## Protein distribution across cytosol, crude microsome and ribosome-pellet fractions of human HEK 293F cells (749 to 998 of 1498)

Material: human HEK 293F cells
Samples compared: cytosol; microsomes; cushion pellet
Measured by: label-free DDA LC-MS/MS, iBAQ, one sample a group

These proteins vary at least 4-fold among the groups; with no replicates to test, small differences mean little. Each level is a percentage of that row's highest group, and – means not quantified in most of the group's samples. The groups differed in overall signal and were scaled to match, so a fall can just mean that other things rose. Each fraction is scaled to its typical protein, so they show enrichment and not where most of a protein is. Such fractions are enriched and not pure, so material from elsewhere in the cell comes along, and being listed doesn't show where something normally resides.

| symbol | protein id | protein | cytosol | microsomes | cushion pellet |
| --- | --- | --- | --- | --- | --- |
| ARF6 | P62330 | ADP-ribosylation factor 6 | 5 | 100 | – |
| PSPC1 | Q8WXF1 | Paraspeckle component 1 | 7 | 14 | 100 |
| PYGL | P06737 | Glycogen phosphorylase, liver form | 100 | 6 | 2 |
| MAT2A | P31153 | S-adenosylmethionine synthase isoform type-2 | 100 | 9 | 4 |
| PITPNB | P48739 | Phosphatidylinositol transfer protein beta isoform | 100 | 6 | 5 |
| PSMA2 | P25787 | Proteasome subunit alpha type-2 | 100 | 7 | 18 |
| AK1 | P00568 | Adenylate kinase isoenzyme 1 | 100 | 10 | 11 |
| SARS1 | P49591 | Serine--tRNA ligase, cytoplasmic | 100 | 11 | 17 |
| RDH11 | Q8TC12 | Retinol dehydrogenase 11 | – | 100 | 3 |
| MMAB | Q96EY8 | Corrinoid adenosyltransferase MMAB | – | 100 | 9 |
| STX12 | Q86Y82 | Syntaxin-12 | 6 | 100 | 10 |
| HIKESHI | Q53FT3 | Protein Hikeshi | 100 | 11 | – |
| BOLA2 | Q9H3K6 | BolA-like protein 2 | 100 | 12 | – |
| FASTKD5 | Q7L8L6 | FAST kinase domain-containing protein 5, mitochondrial | 53 | 3 | 100 |
| IDH1 | O75874 | Isocitrate dehydrogenase [NADP] cytoplasmic | 100 | 19 | 2 |
| PGM1 | P36871 | Phosphoglucomutase-1 | 100 | 11 | 2 |
| MRPL3 | P09001 | Large ribosomal subunit protein uL3m | – | 100 | 7 |
| DYNC1H1 | Q14204 | Cytoplasmic dynein 1 heavy chain 1 | 100 | 35 | 19 |
| RBM14 | Q96PK6 | RNA-binding protein 14 | 4 | 20 | 100 |
| RAB8A | P61006 | Ras-related protein Rab-8A | 15 | 100 | 32 |
| CNOT1 | A5YKK6 | CCR4-NOT transcription complex subunit 1 | 5 | 9 | 100 |
| OXCT1 | P55809 | Succinyl-CoA:3-ketoacid coenzyme A transferase 1, mitochondrial | 1 | 100 | 5 |
| SCD | O00767 | Stearoyl-CoA desaturase | 3 | 100 | 16 |
| BCCIP | Q9P287 | BRCA2 and CDKN1A-interacting protein | 40 | 12 | 100 |
| LAMTOR3 | Q9UHA4 | Ragulator complex protein LAMTOR3 | 8 | 100 | 9 |
| PFKP | Q01813 | ATP-dependent 6-phosphofructokinase, platelet type | 100 | 5 | 5 |
| PSMD3 | O43242 | 26S proteasome non-ATPase regulatory subunit 3 | 100 | 6 | 12 |
| ACSL4 | O60488 | Long-chain-fatty-acid--CoA ligase 4 | 9 | 100 | 9 |
| UFM1 | P61960 | Ubiquitin-fold modifier 1 | 17 | 100 | 20 |
| PPIC | P45877 | Peptidyl-prolyl cis-trans isomerase C | – | 100 | 5 |
| PTPN1 | P18031 | Tyrosine-protein phosphatase non-receptor type 1 | 1 | 100 | 2 |
| EMC1 | Q8N766 | ER membrane protein complex subunit 1 | 9 | 100 | 4 |
| ATPAF1 | Q5TC12 | ATP synthase mitochondrial F1 complex assembly factor 1 | 6 | 100 | 9 |
| UBE2I | P63279 | SUMO-conjugating enzyme UBC9 | 100 | 24 | 16 |
| AKR7A2 | O43488 | Aflatoxin B1 aldehyde reductase member 2 | 100 | 50 | 5 |
| EPB41L2 | O43491 | Band 4.1-like protein 2 | 3 | 100 | – |
| DHX30 | Q7L2E3 | ATP-dependent RNA helicase DHX30 | <1 | 63 | 100 |
| STAU2 | Q9NUL3 | Double-stranded RNA-binding protein Staufen homolog 2 | 2 | 5 | 100 |
| GNS | P15586 | N-acetylglucosamine-6-sulfatase | 1 | 100 | 2 |
| GNAS | Q5JWF2 | Guanine nucleotide-binding protein G(s) subunit alpha isoforms XLas | 1 | 100 | 5 |
| MRPS9 | P82933 | Small ribosomal subunit protein uS9m | – | 100 | 5 |
| CTNNA1 | P35221 | Catenin alpha-1 | 6 | 100 | 2 |
| ADSS2 | P30520 | Adenylosuccinate synthetase isozyme 2 | 100 | 3 | 2 |
| TRIP13 | Q15645 | Pachytene checkpoint protein 2 homolog | 100 | 4 | <1 |
| TSFM | P43897 | Elongation factor Ts, mitochondrial | 3 | 100 | 23 |
| FKBP9 | O95302 | Peptidyl-prolyl cis-trans isomerase FKBP9 | 4 | 63 | 100 |
| NAA25 | Q14CX7 | N-alpha-acetyltransferase 25, NatB auxiliary subunit | 5 | 2 | 100 |
| TMEM126A | Q9H061 | Transmembrane protein 126A | – | 100 | 2 |
| RPA2 | P15927 | Replication protein A 32 kDa subunit | 100 | 32 | 5 |
| PSMD14 | O00487 | 26S proteasome non-ATPase regulatory subunit 14 | 100 | 8 | 12 |
| SLC3A2 | P08195 | Amino acid transporter heavy chain SLC3A2 | <1 | 100 | <1 |
| TMEM245 | Q9H330 | Transmembrane protein 245 | 100 | 12 | 9 |
| EMC3 | Q9P0I2 | ER membrane protein complex subunit 3 | – | 100 | 3 |
| MRPL44 | Q9H9J2 | Large ribosomal subunit protein mL44 | – | 100 | <1 |
| DDRGK1 | Q96HY6 | DDRGK domain-containing protein 1 | – | 100 | 5 |
| IARS2 | Q9NSE4 | Isoleucine--tRNA ligase, mitochondrial | 2 | 100 | <1 |
| MRPL40 | Q9NQ50 | Large ribosomal subunit protein mL40 | 3 | 100 | 19 |
| WDR12 | Q9GZL7 | Ribosome biogenesis protein WDR12 | 100 | 4 | 29 |
| LIN28B | Q6ZN17 | Protein lin-28 homolog B | 17 | 13 | 100 |
| GOT1 | P17174 | Aspartate aminotransferase, cytoplasmic | 100 | 3 | 11 |
| POLDIP2 | Q9Y2S7 | Polymerase delta-interacting protein 2 | 2 | 100 | 5 |
| RALY | Q9UKM9 | RNA-binding protein Raly | 5 | 31 | 100 |
| SEC63 | Q9UGP8 | Translocation protein SEC63 homolog | 4 | 100 | 5 |
| TRIM25 | Q14258 | E3 ubiquitin/ISG15 ligase TRIM25 | 4 | 7 | 100 |
| DHCR24 | Q15392 | Delta(24)-sterol reductase | – | 100 | 5 |
| NDUFAF2 | Q8N183 | NADH dehydrogenase [ubiquinone] 1 alpha subcomplex assembly factor 2 | 62 | 100 | 7 |
| CSRP1 | P21291 | Cysteine and glycine-rich protein 1 | 11 | 100 | 9 |
| MRPS35 | P82673 | Small ribosomal subunit protein mS35 | – | 100 | 7 |
| PRPS2 | P11908 | Ribose-phosphate pyrophosphokinase 2 | 100 | 7 | 3 |
| GLB1 | P16278 | Beta-galactosidase | – | 100 | 1 |
| SEC23A | Q15436 | Protein transport protein Sec23A | 14 | 100 | 2 |
| EIF6 | P56537 | Eukaryotic translation initiation factor 6 | 100 | 12 | 52 |
| RAB6A | P20340 | Ras-related protein Rab-6A | 14 | 100 | – |
| CAT | P04040 | Catalase | 4 | 100 | 11 |
| LGALS3BP | Q08380 | Galectin-3-binding protein | 2 | 100 | 2 |
| POLR2H | P52434 | DNA-directed RNA polymerases I, II, and III subunit RPABC3 | 100 | 7 | 17 |
| UBAP2 | Q5T6F2 | Ubiquitin-associated protein 2 | 2 | 4 | 100 |
| CDIPT | O14735 | CDP-diacylglycerol--inositol 3-phosphatidyltransferase | – | 100 | 12 |
| XPO1 | O14980 | Exportin-1 | 100 | 57 | 2 |
| GARS1 | P41250 | Glycine--tRNA ligase | 100 | 30 | 2 |
| NAA10 | P41227 | N-alpha-acetyltransferase 10 | 100 | 27 | 12 |
| HLA-A | P04439 | HLA class I histocompatibility antigen, A alpha chain | 3 | 100 | 5 |
| WDR77 | Q9BQA1 | Methylosome protein WDR77 | 100 | 4 | 18 |
| CZIB | Q9NWV4 | CXXC motif containing zinc binding protein | 100 | 9 | – |
| TXNDC17 | Q9BRA2 | Thioredoxin domain-containing protein 17 | 100 | 12 | 26 |
| NUCB2 | P80303 | Nucleobindin-2 | 1 | 100 | 7 |
| HIBCH | Q6NVY1 | 3-hydroxyisobutyryl-CoA hydrolase, mitochondrial | 1 | 100 | 4 |
| GMPS | P49915 | GMP synthase [glutamine-hydrolyzing] | 100 | <1 | 5 |
| SNX2 | O60749 | Sorting nexin-2 | 100 | 24 | 17 |
| FHL1 | Q5JXI2 | Four and a half LIM domains protein 1 | 100 | 16 | 40 |
| CYP51A1 | Q16850 | Lanosterol 14-alpha demethylase | 2 | 100 | 3 |
| TCERG1 | O14776 | Transcription elongation regulator 1 | 5 | 15 | 100 |
| MOGS | Q13724 | Mannosyl-oligosaccharide glucosidase | – | 100 | 3 |
| SCFD1 | Q8WVM8 | Sec1 family domain-containing protein 1 | 2 | 100 | 2 |
| SSRP1 | Q08945 | FACT complex subunit SSRP1 | 18 | 100 | 15 |
| GPD2 | P43304 | Glycerol-3-phosphate dehydrogenase, mitochondrial | 1 | 100 | – |
| FXR2 | P51116 | RNA-binding protein FXR2 | 3 | 6 | 100 |
| NOMO3/NOMO2 | P69849 | BOS complex subunit NOMO3 | – | 100 | 4 |
| RANGAP1 | P46060 | Ran GTPase-activating protein 1 | 83 | 100 | 18 |
| S100A11 | P31949 | Protein S100-A11 | 100 | 9 | – |
| HAT1 | O14929 | Histone acetyltransferase type B catalytic subunit | 100 | 4 | 2 |
| EIF2B1 | Q14232 | Translation initiation factor eIF2B subunit alpha | 100 | 7 | 28 |
| WBP2 | Q969T9 | WW domain-binding protein 2 | 100 | – | 18 |
| NRAS | P01111 | GTPase NRas | 6 | 100 | – |
| COL2A1 | P02458 | Collagen alpha-1(II) chain | – | 100 | 5 |
| DHX36 | Q9H2U1 | ATP-dependent DNA/RNA helicase DHX36 | 9 | 9 | 100 |
| AKR1A1 | P14550 | Aldo-keto reductase family 1 member A1 | 100 | 15 | 9 |
| ATP6V1A | P38606 | V-type proton ATPase catalytic subunit A | 83 | 100 | 3 |
| MRPL37 | Q9BZE1 | Large ribosomal subunit protein mL37 | 2 | 100 | 16 |
| PUM1 | Q14671 | Pumilio homolog 1 | 8 | 10 | 100 |
| PPIH | O43447 | Peptidyl-prolyl cis-trans isomerase H | 100 | 18 | 67 |
| EIF5 | P55010 | Eukaryotic translation initiation factor 5 | 100 | 30 | 10 |
| CAPNS1 | P04632 | Calpain small subunit 1 | 100 | 14 | – |
| ELOC | Q15369 | Elongin-C | 100 | 22 | 28 |
| AK4 | P27144 | Adenylate kinase 4, mitochondrial | 3 | 100 | – |
| SCAMP1 | O15126 | Secretory carrier-associated membrane protein 1 | 8 | 100 | – |
| HCCS | P53701 | Holocytochrome c-type synthase | – | 100 | 12 |
| ITPA | Q9BY32 | Inosine triphosphate pyrophosphatase | 100 | 9 | 8 |
| CTTN | Q14247 | Src substrate cortactin | 71 | 100 | 2 |
| MRPS2 | Q9Y399 | Small ribosomal subunit protein uS2m | – | 100 | 5 |
| GLA | P06280 | Alpha-galactosidase A | 3 | 100 | 1 |
| ZC3HAV1 | Q7Z2W4 | Zinc finger CCCH-type antiviral protein 1 | 7 | 61 | 100 |
| IQGAP1 | P46940 | Ras GTPase-activating-like protein IQGAP1 | 89 | 100 | 3 |
| GEMIN2 | O14893 | Gem-associated protein 2 | 8 | 24 | 100 |
| EIF2D | P41214 | Eukaryotic translation initiation factor 2D | 7 | 6 | 100 |
| VPS26A | O75436 | Vacuolar protein sorting-associated protein 26A | 82 | 100 | 7 |
| AARS1 | P49588 | Alanine--tRNA ligase, cytoplasmic | 100 | 11 | <1 |
| MSI1 | O43347 | RNA-binding protein Musashi homolog 1 | 5 | 8 | 100 |
| SRSF7 | Q16629 | Serine/arginine-rich splicing factor 7 | 22 | 100 | 43 |
| SNAP23 | O00161 | Synaptosomal-associated protein 23 | 12 | 100 | – |
| DHX29 | Q7Z478 | ATP-dependent RNA helicase DHX29 | 2 | 2 | 100 |
| NADK2 | Q4G0N4 | NAD kinase 2, mitochondrial | 3 | 100 | – |
| PPP2R2A | P63151 | Serine/threonine-protein phosphatase 2A 55 kDa regulatory subunit B alpha isoform | 100 | 8 | 2 |
| PPAT | Q06203 | Amidophosphoribosyltransferase | 100 | 2 | 7 |
| HDHD5 | Q9BXW7 | Haloacid dehalogenase-like hydrolase domain-containing 5 | 1 | 100 | – |
| CSNK2A1/CSNK2A3 | P68400 | Casein kinase II subunit alpha | 100 | 20 | 12 |
| PSMD13 | Q9UNM6 | 26S proteasome non-ATPase regulatory subunit 13 | 100 | 5 | 11 |
| IPO7 | O95373 | Importin-7 | 100 | 7 | 9 |
| NAMPT | P43490 | Nicotinamide phosphoribosyltransferase | 100 | 5 | 4 |
| PRKRA | O75569 | Interferon-inducible double-stranded RNA-dependent protein kinase activator A | 17 | 33 | 100 |
| MRPS5 | P82675 | Small ribosomal subunit protein uS5m | 2 | 100 | 42 |
| PUDP | Q08623 | Pseudouridine-5'-phosphatase | 100 | 69 | 15 |
| SKP1 | P63208 | S-phase kinase-associated protein 1 | 100 | 68 | 9 |
| LBR | Q14739 | Delta(14)-sterol reductase LBR | – | 100 | 3 |
| ACOT7 | O00154 | Cytosolic acyl coenzyme A thioester hydrolase | 100 | 11 | 12 |
| MCCC2 | Q9HCC0 | Methylcrotonoyl-CoA carboxylase beta chain, mitochondrial | 1 | 100 | 1 |
| DCTN2 | Q13561 | Dynactin subunit 2 | 100 | 49 | 14 |
| SCAMP3 | O14828 | Secretory carrier-associated membrane protein 3 | 18 | 100 | – |
| CPT2 | P23786 | Carnitine O-palmitoyltransferase 2, mitochondrial | 3 | 100 | 5 |
| MRPL15 | Q9P015 | Large ribosomal subunit protein uL15m | – | 100 | 4 |
| ALDH6A1 | Q02252 | Methylmalonate-semialdehyde/malonate-semialdehyde dehydrogenase [acylating], mitochondrial | 1 | 100 | 10 |
| FUCA1 | P04066 | Tissue alpha-L-fucosidase | – | 100 | 4 |
| EIF4G3 | O43432 | Eukaryotic translation initiation factor 4 gamma 3 | 7 | 2 | 100 |
| GGCT | O75223 | Gamma-glutamylcyclotransferase | 100 | 16 | 14 |
| UBXN4 | Q92575 | UBX domain-containing protein 4 | – | 100 | 1 |
| FMR1 | A8MQB8 | Fragile X messenger ribonucleoprotein 1 | 6 | 6 | 100 |
| RAB9A | P51151 | Ras-related protein Rab-9A | 7 | 100 | – |
| ASNS | P08243 | Asparagine synthetase [glutamine-hydrolyzing] | 100 | 4 | 2 |
| GCDH | Q92947 | Glutaryl-CoA dehydrogenase, mitochondrial | – | 100 | 8 |
| MYBBP1A | Q9BQG0 | Myb-binding protein 1A | <1 | <1 | 100 |
| IVD | P26440 | Isovaleryl-CoA dehydrogenase, mitochondrial | – | 100 | 1 |
| ACP1 | P24666 | Low molecular weight phosphotyrosine protein phosphatase | 100 | 10 | – |
| RRM2 | P31350 | Ribonucleoside-diphosphate reductase subunit M2 | 100 | 7 | – |
| FRG1 | Q14331 | Protein FRG1 | 11 | 12 | 100 |
| MRPS31 | Q92665 | Small ribosomal subunit protein mS31 | – | 100 | <1 |
| USP39 | Q53GS9 | Ubiquitin carboxyl-terminal hydrolase 39 | 12 | 12 | 100 |
| UBQLN1 | Q9UMX0 | Ubiquilin-1 | 100 | 43 | 6 |
| TFRC | P02786 | Transferrin receptor protein 1 | 11 | 100 | 7 |
| ADSL | P30566 | Adenylosuccinate lyase | 100 | 7 | 6 |
| ITGB1 | P05556 | Integrin beta-1 | – | 100 | 2 |
| NIFK | Q9BYG3 | MKI67 FHA domain-interacting nucleolar phosphoprotein | 7 | 6 | 100 |
| SDF4 | Q9BRK5 | 45 kDa calcium-binding protein | – | 100 | 5 |
| SUPT16H | Q9Y5B9 | FACT complex subunit SPT16 | 11 | 100 | 13 |
| NSFL1C | Q9UNZ2 | NSFL1 cofactor p47 | 100 | 17 | 5 |
| GLOD4 | Q9HC38 | Glyoxalase domain-containing protein 4 | 100 | 11 | 7 |
| CLNS1A | P54105 | Methylosome subunit pICln | 100 | 18 | – |
| PPP5C | P53041 | Serine/threonine-protein phosphatase 5 | 100 | 9 | 16 |
| OPA1 | E5KLJ9 | Dynamin-like GTPase OPA1, mitochondrial | 10 | 100 | 1 |
| USP10 | Q14694 | Ubiquitin carboxyl-terminal hydrolase 10 | 24 | 31 | 100 |
| PAK2 | Q13177 | Serine/threonine-protein kinase PAK 2 | 100 | 3 | 29 |
| HLA-C | P10321 | HLA class I histocompatibility antigen, C alpha chain | 4 | 100 | 2 |
| DHRS7 | Q9Y394 | Dehydrogenase/reductase SDR family member 7 | 3 | 100 | 8 |
| PSMD8 | P48556 | 26S proteasome non-ATPase regulatory subunit 8 | 100 | 6 | 8 |
| TMED7 | Q9Y3B3 | Transmembrane emp24 domain-containing protein 7 | 7 | 100 | 15 |
| PFKL | P17858 | ATP-dependent 6-phosphofructokinase, liver type | 100 | 3 | 5 |
| TRA2B | P62995 | Transformer-2 protein homolog beta | 21 | 100 | 38 |
| PRMT5 | O14744 | Protein arginine N-methyltransferase 5 | 100 | 4 | 3 |
| TNPO1 | Q92973 | Transportin-1 | 100 | 13 | 1 |
| GTPBP4 | Q9BZE4 | GTP-binding protein 4 | 7 | 4 | 100 |
| ALDH5A1 | P51649 | Succinate-semialdehyde dehydrogenase, mitochondrial | – | 100 | 3 |
| OXA1L | Q15070 | Mitochondrial inner membrane protein OXA1L | – | 100 | 7 |
| TXNL1 | O43396 | Thioredoxin-like protein 1 | 100 | 2 | 4 |
| BLMH | Q13867 | Bleomycin hydrolase | 100 | 14 | 4 |
| PTCD3 | Q96EY7 | Small ribosomal subunit protein mS39 | 2 | 100 | 2 |
| EPHX1 | P07099 | Epoxide hydrolase 1 | 3 | 100 | 9 |
| DYNC1LI1 | Q9Y6G9 | Cytoplasmic dynein 1 light intermediate chain 1 | 100 | 19 | 12 |
| TRMT1L | Q7Z2T5 | tRNA (guanine(27)-N(2))-dimethyltransferase | 4 | 7 | 100 |
| NDUFA6 | P56556 | NADH dehydrogenase [ubiquinone] 1 alpha subcomplex subunit 6 | 11 | 100 | 6 |
| POR | P16435 | NADPH--cytochrome P450 reductase | 1 | 100 | 3 |
| UCHL5 | Q9Y5K5 | Ubiquitin carboxyl-terminal hydrolase isozyme L5 | 100 | 7 | 7 |
| GIGYF2 | Q6Y7W6 | GRB10-interacting GYF protein 2 | 4 | 8 | 100 |
| FLNB | O75369 | Filamin-B | 57 | 100 | 11 |
| ACTR1A | P61163 | Alpha-centractin | 100 | 29 | 9 |
| CRTAP | O75718 | Cartilage-associated protein | 6 | 100 | – |
| FDX1 | P10109 | Adrenodoxin, mitochondrial | – | 100 | 1 |
| TMEM43 | Q9BTV4 | Transmembrane protein 43 | – | 100 | 11 |
| SERPINB6 | P35237 | Serpin B6 | 100 | 8 | – |
| FDPS | P14324 | Farnesyl pyrophosphate synthase | 100 | 57 | 6 |
| ATXN10 | Q9UBB4 | Ataxin-10 | 100 | 15 | 3 |
| SPTBN1 | Q01082 | Spectrin beta chain, non-erythrocytic 1 | 18 | 100 | 10 |
| CCDC124 | Q96CT7 | Coiled-coil domain-containing protein 124 | 20 | 14 | 100 |
| CRYZ | Q08257 | Quinone oxidoreductase | 6 | 100 | 8 |
| RRBP1 | Q9P2E9 | Ribosome-binding protein 1 | <1 | 100 | 33 |
| ASCC1 | Q8N9N2 | Activating signal cointegrator 1 complex subunit 1 | 22 | 8 | 100 |
| COPG1 | Q9Y678 | Coatomer subunit gamma-1 | 39 | 100 | 3 |
| COTL1 | Q14019 | Coactosin-like protein | 100 | 32 | 14 |
| PSMC6 | P62333 | 26S proteasome regulatory subunit 10B | 100 | 14 | 9 |
| HMGCL | P35914 | Hydroxymethylglutaryl-CoA lyase, mitochondrial | – | 100 | 3 |
| FUBP3 | Q96I24 | Far upstream element-binding protein 3 | 10 | 21 | 100 |
| ACSL3 | O95573 | Fatty acid CoA ligase Acsl3 | – | 100 | 2 |
| IPO5 | O00410 | Importin-5 | 100 | 48 | 8 |
| DNM2 | P50570 | Dynamin-2 | 16 | 100 | 30 |
| LMNA | P02545 | Prelamin-A/C | – | 100 | 4 |
| PURB | Q96QR8 | Transcriptional regulator protein Pur-beta | 12 | 12 | 100 |
| MMTAG2 | Q9BU76 | Multiple myeloma tumor-associated protein 2 | 5 | 5 | 100 |
| YME1L1 | Q96TA2 | ATP-dependent zinc metalloprotease YME1L1 | 2 | 100 | – |
| PAFAH1B1 | P43034 | Platelet-activating factor acetylhydrolase IB subunit beta | 100 | 12 | 8 |
| MAT2B | Q9NZL9 | Methionine adenosyltransferase 2 subunit beta | 100 | 3 | 2 |
| DERL1 | Q9BUN8 | Derlin-1 | 22 | 100 | 91 |
| METAP1 | P53582 | Methionine aminopeptidase 1 | 8 | – | 100 |
| AP1B1 | Q10567 | AP-1 complex subunit beta-1 | 100 | 85 | 11 |
| MRPS30 | Q9NP92 | Large ribosomal subunit protein mL65 | – | 100 | 2 |
| GNAI2 | P04899 | Guanine nucleotide-binding protein G(i) subunit alpha-2 | 12 | 100 | 9 |
| ARL1 | P40616 | ADP-ribosylation factor-like protein 1 | 100 | 76 | 5 |
| GEMIN5 | Q8TEQ6 | Gem-associated protein 5 | 12 | 10 | 100 |
| EIF4E2 | O60573 | Eukaryotic translation initiation factor 4E type 2 | 12 | 3 | 100 |
| PDCL3 | Q9H2J4 | Phosducin-like protein 3 | 100 | 16 | – |
| SUMF2 | Q8NBJ7 | Inactive C-alpha-formylglycine-generating enzyme 2 | 4 | 100 | 7 |
| SPRYD4 | Q8WW59 | SPRY domain-containing protein 4 | – | 100 | 4 |
| DYNC1I2 | Q13409 | Cytoplasmic dynein 1 intermediate chain 2 | 100 | 35 | 8 |
| MRPL47 | Q9HD33 | Large ribosomal subunit protein uL29m | – | 100 | 4 |
| RRM1 | P23921 | Ribonucleoside-diphosphate reductase large subunit | 100 | 5 | 8 |
| ALDH9A1 | P49189 | 4-trimethylaminobutyraldehyde dehydrogenase | 100 | 65 | 22 |
| ARMCX3 | Q9UH62 | Armadillo repeat-containing X-linked protein 3 | 7 | 100 | – |
| UPF3B | Q9BZI7 | Regulator of nonsense transcripts 3B | 7 | 4 | 100 |
| SLC25A22 | Q9H936 | Mitochondrial glutamate carrier 1 | 4 | 100 | – |
| PPT2 | A0A0G2JH76 | Lysosomal thioesterase PPT2 | – | 100 | 8 |
| DCAKD | Q8WVC6 | Dephospho-CoA kinase domain-containing protein | – | 100 | 19 |
| MAPK1 | P28482 | Mitogen-activated protein kinase 1 | 100 | 19 | 6 |
| EHD1 | Q9H4M9 | EH domain-containing protein 1 | 9 | 100 | 4 |